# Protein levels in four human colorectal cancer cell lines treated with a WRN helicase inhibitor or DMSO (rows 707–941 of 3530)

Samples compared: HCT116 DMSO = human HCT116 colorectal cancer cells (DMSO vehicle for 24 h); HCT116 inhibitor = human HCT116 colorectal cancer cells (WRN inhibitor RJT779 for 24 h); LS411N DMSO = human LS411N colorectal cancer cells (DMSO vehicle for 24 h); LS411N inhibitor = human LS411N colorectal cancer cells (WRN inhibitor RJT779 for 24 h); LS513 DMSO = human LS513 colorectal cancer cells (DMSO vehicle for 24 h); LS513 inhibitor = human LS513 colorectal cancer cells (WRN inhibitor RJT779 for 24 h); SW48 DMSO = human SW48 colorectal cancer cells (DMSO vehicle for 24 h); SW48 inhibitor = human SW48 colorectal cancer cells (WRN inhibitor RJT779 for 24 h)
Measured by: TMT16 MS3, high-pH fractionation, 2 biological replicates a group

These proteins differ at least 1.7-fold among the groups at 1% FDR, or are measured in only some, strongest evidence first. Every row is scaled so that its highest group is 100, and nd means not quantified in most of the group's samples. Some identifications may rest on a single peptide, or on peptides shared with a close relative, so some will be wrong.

| Gene name | Protein | HCT116 DMSO | HCT116 inhibitor | LS411N DMSO | LS411N inhibitor | LS513 DMSO | LS513 inhibitor | SW48 DMSO | SW48 inhibitor |
| --- | --- | --- | --- | --- | --- | --- | --- | --- | --- |
| CDK6 | Cyclin-dependent kinase 6 | 45 | 42 | 100 | 100 | 38 | 39 | 18 | 13 |
| MED13L | Mediator of RNA polymerase II transcription subunit 13-like | 74 | 100 | 22 | 27 | 17 | 18 | 34 | 49 |
| KRT8 | Keratin, type II cytoskeletal 8 | 8 | 13 | 50 | 100 | 54 | 40 | 4 | 4 |
| ITGA3 | Integrin alpha-3 | 86 | 100 | 4 | 4 | 12 | 5 | 4 | 5 |
| SLC25A13 | Electrogenic aspartate/glutamate antiporter SLC25A13, mitochondrial | 20 | 22 | 73 | 68 | 100 | 93 | 71 | 61 |
| FAR2 | Fatty acyl-CoA reductase 2 | 10 | 22 | 56 | 78 | 94 | 100 | 26 | 15 |
| PRR15L | Proline-rich protein 15-like protein | 12 | 18 | 56 | 59 | 100 | 80 | 18 | nd |
| NT5E | 5'-nucleotidase | 43 | 39 | 100 | 98 | 33 | 34 | 15 | 15 |
| EVX1 | Homeobox even-skipped homolog protein 1 | 12 | nd | 12 | nd | 99 | 100 | 6 | nd |
| MLEC | Malectin | 18 | 18 | 26 | 34 | 100 | 99 | 25 | 25 |
| MCCC1 | Methylcrotonoyl-CoA carboxylase subunit alpha, mitochondrial | 14 | 16 | 87 | 100 | 95 | 97 | 100 | 90 |
| KITLG | Kit ligand | 100 | 98 | 27 | 26 | 19 | 16 | 30 | 27 |
| HEXA | Beta-hexosaminidase subunit alpha | 14 | 16 | 50 | 59 | 100 | 100 | 59 | 59 |
| LASP1 | LIM and SH3 domain protein 1 | 42 | 39 | 38 | 33 | 96 | 100 | 22 | 23 |
| PTPN13 | Tyrosine-protein phosphatase non-receptor type 13 | 47 | 52 | 16 | 12 | 85 | 100 | 67 | 80 |
| NEK7 | Serine/threonine-protein kinase Nek7 | 22 | 24 | 24 | 20 | 32 | 39 | 95 | 100 |
| CREBBP | CREB-binding protein | 100 | 97 | 23 | 18 | 33 | 22 | 10 | 12 |
| MAPT | Microtubule-associated protein tau | 90 | 100 | nd | nd | 8 | 9 | 8 | nd |
| METTL7A |  | 16 | 17 | 100 | 79 | 32 | 22 | 22 | 14 |
| HERC5 | E3 ISG15--protein ligase HERC5 | 90 | 100 | 7 | 11 | 8 | 9 | 9 | 19 |
| PODXL2 | Podocalyxin-like protein 2 | 14 | 14 | 99 | 100 | 44 | 51 | 59 | 42 |
| IREB2 | Iron-responsive element-binding protein 2 | 52 | 48 | 100 | 97 | 56 | 57 | 17 | 16 |
| KLHL18 | Kelch-like protein 18 | 87 | 100 | 59 | 54 | 69 | 57 | 10 | 13 |
| ARFGEF3 | Brefeldin A-inhibited guanine nucleotide-exchange protein 3 | 15 | 21 | 83 | 100 | 49 | 47 | 51 | 50 |
| MYO5B | Unconventional myosin-Vb | 19 | 20 | 38 | 40 | 100 | 96 | 60 | 52 |
| DTX3L | E3 ubiquitin-protein ligase DTX3L | 20 | 22 | 57 | 68 | 98 | 100 | 41 | 32 |
| FYN | Tyrosine-protein kinase Fyn | 12 | 17 | 100 | 93 | 66 | 55 | 73 | 86 |
| CHCHD6 | MICOS complex subunit MIC25 | 47 | 49 | 21 | 22 | 21 | 23 | 86 | 100 |
| PIR | Pirin | 64 | 63 | 53 | 51 | 19 | 22 | 94 | 100 |
| ID1 | DNA-binding protein inhibitor ID-1 | 100 | 95 | 32 | 36 | 15 | 6 | 34 | 38 |
| USP11 | Ubiquitin carboxyl-terminal hydrolase 11 | 92 | 100 | 43 | 56 | 23 | 23 | 21 | 20 |
| GALE | UDP-glucose 4-epimerase | 34 | 32 | 22 | 25 | 100 | 99 | 22 | 21 |
| LCORL | Ligand-dependent nuclear receptor corepressor-like protein | 30 | 33 | 93 | 100 | 55 | 59 | 13 | 16 |
| ACTR3B | Actin-related protein 3B | 21 | 22 | 28 | 31 | 59 | 62 | 100 | 99 |
| GPX4 | Phospholipid hydroperoxide glutathione peroxidase GPX4 | 15 | 16 | 69 | 76 | 25 | 23 | 100 | 94 |
| NMRK1 | Nicotinamide riboside kinase 1 | 30 | 12 | 43 | 41 | 95 | 100 | 41 | 31 |
| PDLIM1 | PDZ and LIM domain protein 1 | 34 | 46 | 63 | 60 | 100 | 77 | 12 | 16 |
| WWOX | WW domain-containing oxidoreductase | 15 | 17 | 39 | 45 | 57 | 67 | 85 | 100 |
| WIPF3 | WAS/WASL-interacting protein family member 3 | 94 | 100 | 19 | 10 | nd | 24 | nd | nd |
| ABHD5 | 1-acylglycerol-3-phosphate O-acyltransferase ABHD5 | 35 | 6 | 33 | 49 | 18 | 11 | 100 | 88 |
| ACSL1 | Long-chain-fatty-acid--CoA ligase 1 | 23 | 23 | 67 | 66 | 57 | 62 | 100 | 100 |
| GNA11 | Guanine nucleotide-binding protein subunit alpha-11 | 70 | 77 | 24 | 21 | 46 | 48 | 89 | 100 |
| FAM168A | Protein FAM168A | 73 | 90 | 50 | 24 | 12 | 22 | 80 | 100 |
| TCP11L1 | T-complex protein 11-like protein 1 | 18 | 23 | 12 | 13 | 19 | 17 | 62 | 100 |
| AP3S1 | AP-3 complex subunit sigma-1 | 100 | 98 | 19 | 22 | 48 | 48 | 35 | 42 |
| C1orf210 | Type III endosome membrane protein TEMP | 10 | 13 | 34 | 27 | 88 | 100 | 34 | 40 |
| TMCO3 | Transmembrane and coiled-coil domain-containing protein 3 | 21 | 23 | 45 | 44 | 100 | 86 | 12 | 14 |
| LYSMD2 | LysM and putative peptidoglycan-binding domain-containing protein 2 | 22 | 34 | 100 | 78 | 17 | 7 | 54 | 90 |
| GRB7 | Growth factor receptor-bound protein 7 | 85 | 73 | 64 | 64 | 100 | 88 | 22 | 21 |
| TCF25 | Ribosome quality control complex subunit TCF25 | 100 | 98 | 20 | 15 | 17 | 16 | 29 | 26 |
| MAOB | Amine oxidase [flavin-containing] B | 88 | 100 | 35 | 32 | 23 | 25 | 88 | 92 |
| TOM1 | Target of Myb1 membrane trafficking protein | 28 | 26 | 14 | 18 | 83 | 100 | 41 | 38 |
| ABHD16A | Phosphatidylserine lipase ABHD16A | 21 | 20 | 43 | 40 | 100 | 97 | 83 | 77 |
| DMAC2L | ATP synthase subunit s, mitochondrial | 11 | 16 | 59 | 54 | 96 | 100 | 37 | 39 |
| TPCN1 | Two pore channel protein 1 | 23 | 24 | 100 | 85 | 76 | 73 | 13 | 17 |
| GALNT7 | N-acetylgalactosaminyltransferase 7 | 29 | 34 | 70 | 61 | 100 | 99 | 25 | 23 |
| FAM241A | Uncharacterized protein FAM241A | 100 | 91 | 23 | 28 | 15 | 14 | 44 | 41 |
| UBL3 | Ubiquitin-like protein 3 | 15 | 19 | 26 | 23 | 85 | 100 | 51 | 57 |
| SMPDL3A | Cyclic GMP-AMP phosphodiesterase SMPDL3A | 12 | 16 | 54 | 61 | 89 | 100 | 28 | 35 |
| GPC4 | Glypican-4 | 20 | 21 | 100 | 97 | 27 | 24 | 21 | 19 |
| TRIM2 | Tripartite motif-containing protein 2 | 16 | 15 | 42 | 40 | 100 | 100 | 35 | 32 |
| GMPR | GMP reductase 1 | 87 | 100 | 83 | 68 | 12 | 11 | 46 | 66 |
| PRAF2 | PRA1 family protein 2 | 25 | 42 | 100 | 95 | nd | 11 | 65 | 50 |
| SLC2A8 | Solute carrier family 2, facilitated glucose transporter member 8 | 14 | 22 | 18 | 18 | 100 | 78 | 66 | 49 |
| NCOA4 | Nuclear receptor coactivator 4 | 15 | 19 | 18 | 21 | 81 | 100 | 16 | 13 |
| CFL2 | Cofilin-2 | 100 | 93 | 17 | 27 | 14 | 15 | 56 | 58 |
| C10orf88 |  | 65 | 100 | 25 | 31 | 13 | 18 | 15 | 20 |
| CADPS | Calcium-dependent secretion activator 1 | 7 | 10 | 29 | 22 | 98 | 100 | 5 | 8 |
| MID1 | E3 ubiquitin-protein ligase Midline-1 | 100 | 82 | 30 | 26 | 30 | 28 | 17 | 20 |
| SEC24C | Protein transport protein Sec24C | 32 | 31 | 26 | 29 | 60 | 57 | 100 | 93 |
| CEMIP2 | Cell surface hyaluronidase CEMIP2 | 16 | 18 | 71 | 75 | 96 | 100 | 28 | 37 |
| ZBTB10 | Zinc finger and BTB domain-containing protein 10 | 100 | 82 | 46 | 40 | 23 | 32 | 12 | 15 |
| CKP08515 |  | 7 | 6 | 44 | 60 | 80 | 58 | 88 | 100 |
| STAT6 | Signal transducer and activator of transcription 6 | 21 | 21 | 80 | 80 | 98 | 100 | 21 | 21 |
| PLOD1 | Procollagen-lysine,2-oxoglutarate 5-dioxygenase 1 | 100 | 94 | 37 | 36 | 15 | 16 | 48 | 43 |
| SLC25A46 | Mitochondrial outer membrane protein SLC25A46 | 15 | 21 | 54 | 66 | 89 | 100 | 45 | 47 |
| GSDMD | Gasdermin-D | 72 | 82 | 96 | 100 | 44 | 39 | 21 | 20 |
| TMCC3 | Transmembrane and coiled-coil domain protein 3 | 38 | 32 | 20 | 17 | 100 | 86 | 17 | 9 |
| EPS8L1 | Epidermal growth factor receptor kinase substrate 8-like protein 1 | 22 | 21 | 14 | 15 | 100 | 97 | 50 | 56 |
| PDZK1IP1 | PDZK1-interacting protein 1 | 9 | nd | 23 | 17 | 95 | 100 | 9 | 9 |
| IMPDH1 | Inosine-5'-monophosphate dehydrogenase 1 | 56 | 52 | 100 | 98 | 18 | 18 | 90 | 91 |
| HEXB | Beta-hexosaminidase subunit beta | 23 | 22 | 42 | 39 | 100 | 97 | 28 | 25 |
| ALDH1L1 | Cytosolic 10-formyltetrahydrofolate dehydrogenase | 19 | 21 | 15 | 14 | 19 | 19 | 97 | 100 |
| COTL1 | Coactosin-like protein | 100 | 100 | 20 | 19 | 23 | 21 | 49 | 49 |
| CAST | Calpastatin | 36 | 33 | 20 | 26 | 95 | 100 | 34 | 29 |
| SLC9A3R2 |  | 41 | 43 | 22 | 22 | 32 | 34 | 87 | 100 |
| RAD50 | DNA repair protein RAD50 | 23 | 25 | 30 | 33 | 97 | 100 | 43 | 47 |
| GNAI1 | Guanine nucleotide-binding protein G(i) subunit alpha-1 | 94 | 100 | 8 | 9 | 9 | 9 | 55 | 67 |
| SLC1A4 | Neutral amino acid transporter A | 16 | 11 | 100 | 98 | 71 | 72 | 73 | 76 |
| SERPINE2 | Glia-derived nexin | 91 | 100 | 16 | 24 | 74 | 73 | 19 | 17 |
| UCHL3 | Ubiquitin carboxyl-terminal hydrolase isozyme L3 | 21 | 24 | 60 | 49 | 100 | 96 | 32 | 31 |
| TRIP10 | Cdc42-interacting protein 4 | 99 | 100 | 22 | 22 | 22 | 21 | 36 | 34 |
| BICD1 | Protein bicaudal D homolog 1 | 51 | 73 | 82 | 67 | 18 | 21 | 100 | 99 |
| IRS2 | Insulin receptor substrate 2 | 25 | 22 | 32 | 48 | 92 | 100 | 17 | 13 |
| ASAH1 | Acid ceramidase | 14 | 17 | 31 | 32 | 100 | 72 | 45 | 48 |
| TRIM29 | Tripartite motif-containing protein 29 | 7 | 7 | 50 | 52 | 88 | 100 | 12 | 7 |
| PHYH | Phytanoyl-CoA dioxygenase, peroxisomal | 20 | 27 | 77 | 100 | 26 | 23 | 52 | 63 |
| RALGAPA2 | Ral GTPase-activating protein subunit alpha-2 | 26 | 17 | 90 | 95 | 88 | 100 | 13 | 15 |
| MYO15B | Unconventional myosin-XVB | 22 | 24 | 33 | 31 | 100 | 87 | 12 | 10 |
| MAGI1 | Membrane-associated guanylate kinase, WW and PDZ domain-containing protein 1 | 89 | 100 | 61 | 62 | 41 | 44 | 23 | 20 |
| BDH1 | D-beta-hydroxybutyrate dehydrogenase, mitochondrial | 16 | 17 | 100 | 89 | 55 | 55 | 59 | 64 |
| ABAT | 4-aminobutyrate aminotransferase, mitochondrial | 19 | 24 | 42 | 20 | 10 | 9 | 97 | 100 |
| C11orf52 | Uncharacterized protein C11orf52 | 58 | 54 | 100 | 93 | 49 | 56 | 9 | nd |
| INPP1 | Inositol polyphosphate 1-phosphatase | 20 | 22 | 28 | 28 | 100 | 98 | 34 | 40 |
| MGST2 | Microsomal glutathione S-transferase 2 | 13 | 8 | 69 | 54 | 100 | 87 | 10 | 13 |
| AADAT | Kynurenine/alpha-aminoadipate aminotransferase, mitochondrial | 41 | 45 | 92 | 88 | 18 | 21 | 93 | 100 |
| RBM47 | RNA-binding protein 47 | 26 | 24 | 92 | 100 | 84 | 73 | 42 | 46 |
| GSDMB | Gasdermin-B | 17 | 19 | 22 | 19 | 97 | 100 | 9 | 6 |
| ERP44 | Endoplasmic reticulum resident protein 44 | 22 | 22 | 73 | 68 | 98 | 100 | 30 | 32 |
| GAPVD1 | GTPase-activating protein and VPS9 domain-containing protein 1 | 95 | 100 | 24 | 27 | 85 | 84 | 65 | 62 |
| L3MBTL3 | Lethal(3)malignant brain tumor-like protein 3 | 92 | 100 | 13 | 16 | 24 | 23 | 26 | 30 |
| PDXP | Chronophin | 97 | 100 | 45 | 38 | 22 | 13 | 52 | 47 |
| BZW1 | eIF5-mimic protein 2 | 100 | 94 | 55 | 52 | 35 | 36 | 21 | 23 |
| AFDN | Afadin | 46 | 45 | 23 | 24 | 99 | 100 | 64 | 66 |
| IVD | Isovaleryl-CoA dehydrogenase, mitochondrial | 22 | 26 | 69 | 68 | 38 | 39 | 94 | 100 |
| ADAM10 | Disintegrin and metalloproteinase domain-containing protein 10 | 47 | 44 | 99 | 100 | 75 | 72 | 21 | 21 |
| LDHB | L-lactate dehydrogenase B chain | 71 | 70 | 100 | 92 | 29 | 25 | 47 | 48 |
| CNNM4 | Metal transporter CNNM4 | 22 | 19 | 38 | 43 | 43 | 41 | 98 | 100 |
| PSPH | Phosphoserine phosphatase | 26 | 26 | 100 | 88 | 14 | 17 | 80 | 71 |
| GPSM1 | G-protein-signaling modulator 1 | 33 | 37 | 35 | 42 | 15 | 17 | 100 | 98 |
| SAMD9 | Sterile alpha motif domain-containing protein 9 | 80 | 82 | 14 | 8 | 89 | 100 | 24 | 25 |
| AK1 | Adenylate kinase isoenzyme 1 | 27 | 28 | 23 | 25 | 100 | 96 | 38 | 42 |
| HDHD3 | Haloacid dehalogenase-like hydrolase domain-containing protein 3 | 23 | 23 | 44 | 41 | 100 | 91 | 15 | 15 |
| TANC1 | Protein TANC1 | 21 | 23 | 28 | 28 | 27 | 28 | 100 | 98 |
| SQSTM1 | Sequestosome-1 | 30 | 22 | 100 | 100 | 75 | 74 | 23 | 22 |
| EXOG | Nuclease EXOG, mitochondrial | 27 | 30 | 35 | 34 | 21 | 23 | 94 | 100 |
| ANO10 | Anoctamin-10 | 16 | 13 | 29 | 44 | 96 | 100 | 44 | 26 |
| MCF2L | Guanine nucleotide exchange factor DBS | 23 | 21 | 64 | 62 | 96 | 100 | 51 | 60 |
| ARAF | Serine/threonine-protein kinase A-Raf | 71 | 57 | 71 | 100 | 68 | 75 | 20 | 18 |
| SIGIRR | Single Ig IL-1-related receptor | 29 | 24 | 91 | 95 | 100 | 99 | 59 | 46 |
| SLC3A2 | Amino acid transporter heavy chain SLC3A2 | 71 | 55 | 57 | 56 | 18 | 19 | 100 | 93 |
| CIP2A | Protein CIP2A | 100 | 92 | 100 | 96 | 17 | 15 | 48 | 38 |
| THEM6 | Protein THEM6 | 25 | 21 | 100 | 86 | 83 | 85 | 64 | 64 |
| FBXL16 | F-box/LRR-repeat protein 16 | 97 | 100 | 50 | 54 | 17 | 20 | 83 | 97 |
| SIRT1 | NAD-dependent protein deacetylase sirtuin-1 | 90 | 87 | 75 | 73 | 24 | 24 | 100 | 100 |
| LGALSL | Galectin-related protein | 43 | 45 | 16 | 20 | 36 | 37 | 92 | 100 |
| LIAT1 | Protein LIAT1 | 21 | 19 | 60 | 81 | 100 | 97 | 33 | 28 |
| RPAIN | RPA-interacting protein | 38 | 73 | 100 | 94 | 7 | 19 | 71 | 75 |
| HOXD9 | Homeobox protein Hox-D9 | 12 | 14 | 100 | 88 | 6 | 14 | 9 | 9 |
| PRSS23 | Serine protease 23 | nd | 12 | 35 | 37 | 100 | 96 | 13 | 9 |
| IL18 | Interleukin-18 | 81 | 100 | 18 | 11 | 71 | 71 | 78 | 92 |
| TUT7 | Terminal uridylyltransferase 7 | 32 | 34 | 33 | 38 | 100 | 99 | 23 | 20 |
| CUTC | Copper homeostasis protein cutC homolog | 83 | 100 | 12 | 11 | 19 | 14 | 12 | 14 |
| CD44 | CD44 antigen | 90 | 100 | 87 | 77 | 15 | 12 | 21 | 22 |
| TOP2B | DNA topoisomerase 2-beta | 22 | 24 | 58 | 60 | 44 | 43 | 100 | 90 |
| EFCAB14 | EF-hand calcium-binding domain-containing protein 14 | 24 | 25 | 29 | 36 | 100 | 93 | 19 | 20 |
| HOXB6 | Homeobox protein Hox-B6 | 14 | 14 | 21 | 20 | 30 | 23 | 100 | 77 |
| NAV2 | Neuron navigator 2 | 7 | 10 | 82 | 100 | 18 | 6 | 15 | 10 |
| RBP1 | Retinol-binding protein 1 | 100 | 97 | 14 | 9 | 34 | 34 | 8 | 11 |
| IRF2BP2 | Interferon regulatory factor 2-binding protein 2 | 22 | 21 | 100 | 81 | 91 | 94 | 89 | 70 |
| DEPTOR | DEP domain-containing mTOR-interacting protein | 13 | 25 | 91 | 100 | 44 | 34 | 51 | 52 |
| PKN3 | Serine/threonine-protein kinase N3 | 100 | 83 | 14 | 13 | 19 | 23 | 53 | 37 |
| ARHGAP12 | Rho GTPase-activating protein 12 | 93 | 100 | 48 | 48 | 32 | 25 | 19 | 16 |
| RFTN1 | Raftlin | 90 | 100 | 6 | nd | nd | nd | nd | nd |
| SPTBN2 | Spectrin beta chain, non-erythrocytic 2 | 21 | 24 | 66 | 65 | 66 | 68 | 91 | 100 |
| MET | Hepatocyte growth factor receptor | 100 | 87 | 78 | 89 | 81 | 80 | 22 | 20 |
| ATP7B | Copper-transporting ATPase 2 | 16 | 17 | 21 | 26 | 100 | 98 | 23 | 26 |
| METTL7B |  | 13 | 12 | 65 | 49 | 98 | 100 | 98 | 95 |
| NOS1AP | Carboxyl-terminal PDZ ligand of neuronal nitric oxide synthase protein | 38 | 48 | 91 | 85 | 87 | 100 | 17 | 8 |
| CYSTM1 | Cysteine-rich and transmembrane domain-containing protein 1 | 36 | 40 | 100 | 94 | 79 | 76 | 22 | 25 |
| ZNF185 | Zinc finger protein 185 | 86 | 85 | 30 | 17 | 91 | 100 | 78 | 85 |
| PMS1 | PMS1 protein homolog 1 | 34 | 35 | 24 | 26 | 95 | 100 | 18 | 13 |
| PIGG | GPI ethanolamine phosphate transferase 2, catalytic subunit | 30 | 33 | 21 | 16 | 99 | 100 | 41 | 35 |
| SMARCC1 | SWI/SNF complex subunit SMARCC1 | 100 | 91 | 49 | 46 | 48 | 48 | 24 | 24 |
| ARHGAP1 | Rho GTPase-activating protein 1 | 34 | 34 | 27 | 27 | 99 | 100 | 49 | 39 |
| CTSL | Procathepsin L | 82 | 100 | 24 | 10 | 15 | 35 | 10 | 15 |
| TMEM132A | Transmembrane protein 132A | 76 | 75 | 100 | 83 | nd | 10 | 36 | 36 |
| MYL9 | Myosin regulatory light polypeptide 9 | 93 | 100 | 9 | nd | 66 | 88 | 22 | 12 |
| MAP4K5 | Mitogen-activated protein kinase kinase kinase kinase 5 | 12 | 12 | 43 | 50 | 70 | 71 | 98 | 100 |
| UVSSA | UV-stimulated scaffold protein A | 44 | 42 | 20 | 12 | 33 | 51 | 65 | 100 |
| DAB2IP | Disabled homolog 2-interacting protein | 56 | 57 | 52 | 59 | 88 | 100 | 18 | 17 |
| PTTG1IP | Pituitary tumor-transforming gene 1 protein-interacting protein | 23 | 18 | 36 | 45 | 89 | 100 | 54 | 55 |
| VANGL1 | Vang-like protein 1 | 100 | 95 | 41 | 41 | 22 | 19 | 60 | 59 |
| ARHGAP27 | Rho GTPase-activating protein 27 | 37 | 41 | 43 | 41 | 100 | 95 | 20 | 21 |
| CK_Q1RMK2 |  | 14 | 19 | 54 | 44 | 70 | 57 | 94 | 100 |
| ADRA2A | Alpha-2A adrenergic receptor | 15 | 16 | 9 | 7 | 93 | 100 | 20 | 22 |
| PPP3CA | Protein phosphatase 3 catalytic subunit alpha | 100 | 96 | 27 | 25 | 36 | 34 | 71 | 65 |
| STARD5 | StAR-related lipid transfer protein 5 | 14 | 8 | 20 | 15 | 97 | 100 | 27 | 22 |
| AACS | Acetoacetyl-CoA synthetase | 23 | 23 | 89 | 100 | 74 | 74 | 74 | 77 |
| TTC39A | Tetratricopeptide repeat protein 39A | 37 | 39 | 42 | 44 | 99 | 100 | 18 | 18 |
| STX4 | Syntaxin-4 | 23 | 21 | 46 | 49 | 83 | 84 | 100 | 97 |
| TTC33 | Tetratricopeptide repeat protein 33 | 22 | 18 | 100 | 92 | 26 | 26 | 51 | 53 |
| PLEKHH2 | Pleckstrin homology domain-containing family H member 2 | 26 | 17 | 64 | 58 | 91 | 100 | 26 | 20 |
| NDRG1 | Protein NDRG1 | 100 | 93 | 12 | 12 | 13 | 20 | 14 | 16 |
| LRP8 | Low-density lipoprotein receptor-related protein 8 | 17 | 16 | 18 | 14 | 22 | 18 | 96 | 100 |
| TOR4A | Torsin-4A | 36 | 38 | 27 | 16 | 91 | 100 | 37 | 39 |
| VPS26C | Vacuolar protein sorting-associated protein 26C | 100 | 97 | 25 | 27 | 92 | 91 | 33 | 38 |
| CBX8 | Chromobox protein homolog 8 | 69 | 65 | 67 | 63 | 27 | 25 | 95 | 100 |
| ALKBH2 | DNA oxidative demethylase ALKBH2 | 57 | 60 | 72 | 63 | 18 | 9 | 100 | 81 |
| KIF13B | Kinesin-like protein KIF13B | 28 | 28 | 73 | 73 | 100 | 100 | 29 | 24 |
| EPHX2 | Bifunctional epoxide hydrolase 2 | 25 | 24 | 32 | 35 | 92 | 100 | 52 | 49 |
| FAM185A | Protein FAM185A | 26 | 28 | 51 | 58 | 9 | 16 | 86 | 100 |
| ISG15 | Ubiquitin-like protein ISG15 | 84 | 100 | 17 | 20 | 32 | 34 | 23 | 25 |
| TRIM31 | E3 ubiquitin-protein ligase TRIM31 | 9 | nd | 30 | 53 | 78 | 100 | 14 | 12 |
| GNAI2 | Guanine nucleotide-binding protein G(i) subunit alpha-2 | 52 | 53 | 47 | 45 | 25 | 22 | 100 | 91 |
| RAB27B | Ras-related protein Rab-27B | 18 | 27 | 17 | 12 | 97 | 100 | 70 | 81 |
| TBX4 | T-box transcription factor TBX4 | 27 | 34 | 51 | 63 | 100 | 98 | 18 | 20 |
| PFKFB2 | 6-phosphofructo-2-kinase/fructose-2,6-bisphosphatase 2 | 26 | 28 | 34 | 36 | 97 | 100 | 71 | 77 |
| S100A14 | Protein S100-A14 | 26 | 26 | 55 | 63 | 100 | 95 | 11 | 9 |
| ADD3 | Gamma-adducin | 24 | 22 | 49 | 66 | 93 | 100 | 33 | 26 |
| SLC9A7 | Sodium/hydrogen exchanger 7 | 56 | 60 | 43 | 58 | 13 | 22 | 100 | 92 |
| FOXK2 | Forkhead box protein K2 | 100 | 97 | 18 | 17 | 41 | 40 | 60 | 63 |
| CADM4 | Cell adhesion molecule 4 | 100 | 98 | 60 | 59 | 22 | 23 | 89 | 81 |
| AKR1D1 | Aldo-keto reductase family 1 member D1 | 13 | 12 | 67 | 14 | 100 | 73 | 8 | 14 |
| CD82 | CD82 antigen | 7 | 14 | 12 | 24 | 82 | 100 | 26 | 26 |
| CRYL1 | Lambda-crystallin homolog | 21 | 22 | 57 | 47 | 100 | 75 | 30 | 31 |
| OGFR | Opioid growth factor receptor | 99 | 100 | 42 | 39 | 38 | 35 | 25 | 29 |
| NLRX1 | NLR family member X1 | 21 | 25 | 52 | 45 | 24 | 24 | 86 | 100 |
| ABCC2 | ATP-binding cassette sub-family C member 2 | 95 | 100 | 54 | 54 | 62 | 57 | 13 | 19 |
| EPHB4 | Ephrin type-B receptor 4 | 22 | 28 | 92 | 100 | 31 | 28 | 56 | 54 |
| ADCK1 | AarF domain-containing protein kinase 1 | 15 | 15 | 93 | 100 | 67 | 80 | 60 | 53 |
| NXN | Nucleoredoxin | 100 | 99 | 44 | 48 | 23 | 25 | 36 | 37 |
| HSD17B4 | Peroxisomal multifunctional enzyme type 2 | 25 | 25 | 42 | 42 | 98 | 100 | 42 | 42 |
| DHRS4 | Dehydrogenase/reductase SDR family member 4 | 20 | 20 | 100 | 80 | 38 | 35 | 41 | 40 |
| RAB38 | Ras-related protein Rab-38 | 95 | 100 | 49 | 50 | 19 | 23 | 22 | 25 |
| RPP25 | Ribonuclease P protein subunit p25 | 17 | 21 | 100 | 88 | 55 | 44 | 84 | 78 |
| ALG14 | UDP-N-acetylglucosamine transferase subunit ALG14 | 18 | 15 | 16 | 18 | 100 | 82 | 21 | 13 |
| DGKA | Diacylglycerol kinase alpha | 50 | 73 | 22 | 18 | 70 | 77 | 70 | 100 |
| LANCL1 | Glutathione S-transferase LANCL1 | 31 | 31 | 27 | 23 | 19 | 18 | 95 | 100 |
| PIGR | Polymeric immunoglobulin receptor | 6 | 6 | 100 | 64 | 7 | 11 | 7 | 7 |
| PON2 | Serum paraoxonase/arylesterase 2 | 20 | 21 | 61 | 67 | 89 | 100 | 74 | 58 |
| SH3YL1 | SH3 domain-containing YSC84-like protein 1 | 14 | 9 | 48 | 45 | 94 | 100 | 32 | 29 |
| LGALS3BP | Galectin-3-binding protein | 22 | 25 | 100 | 80 | 32 | 31 | 71 | 84 |
| PTER | N-acetyltaurine hydrolase | 69 | 72 | 100 | 100 | 67 | 70 | 21 | 21 |
| GOLIM4 | Golgi integral membrane protein 4 | 20 | 24 | 83 | 96 | 100 | 100 | 46 | 65 |
| PRODH | Proline dehydrogenase 1, mitochondrial | 19 | 25 | 100 | 97 | 21 | 19 | 18 | 29 |
| ICA1 | Islet cell autoantigen 1 | 22 | 24 | 41 | 39 | 100 | 95 | 56 | 55 |
| SPHK2 | Sphingosine kinase 2 | 12 | 19 | 42 | 34 | 97 | 100 | 30 | 37 |
| EXD2 | Exonuclease 3'-5' domain-containing protein 2 | 17 | 19 | 19 | 20 | 25 | 32 | 94 | 100 |
| BCL11B | B-cell lymphoma/leukemia 11B | 7 | 7 | 87 | 100 | 14 | 11 | 14 | 11 |
| TPM1 | Tropomyosin alpha-1 chain | 17 | 14 | 28 | 37 | 94 | 100 | 30 | 22 |
| LMOD3 | Leiomodin-3 | 17 | 22 | 82 | 79 | 100 | 100 | 61 | 54 |
| CYB5B | Cytochrome b5 type B | 67 | 89 | 100 | 91 | 86 | 69 | 15 | 13 |
| NEK1 | Serine/threonine-protein kinase Nek1 | 100 | 88 | 23 | 19 | 27 | 27 | 84 | 83 |
| FRMD5 | FERM domain-containing protein 5 | 100 | 90 | 51 | 41 | 54 | 55 | 21 | 23 |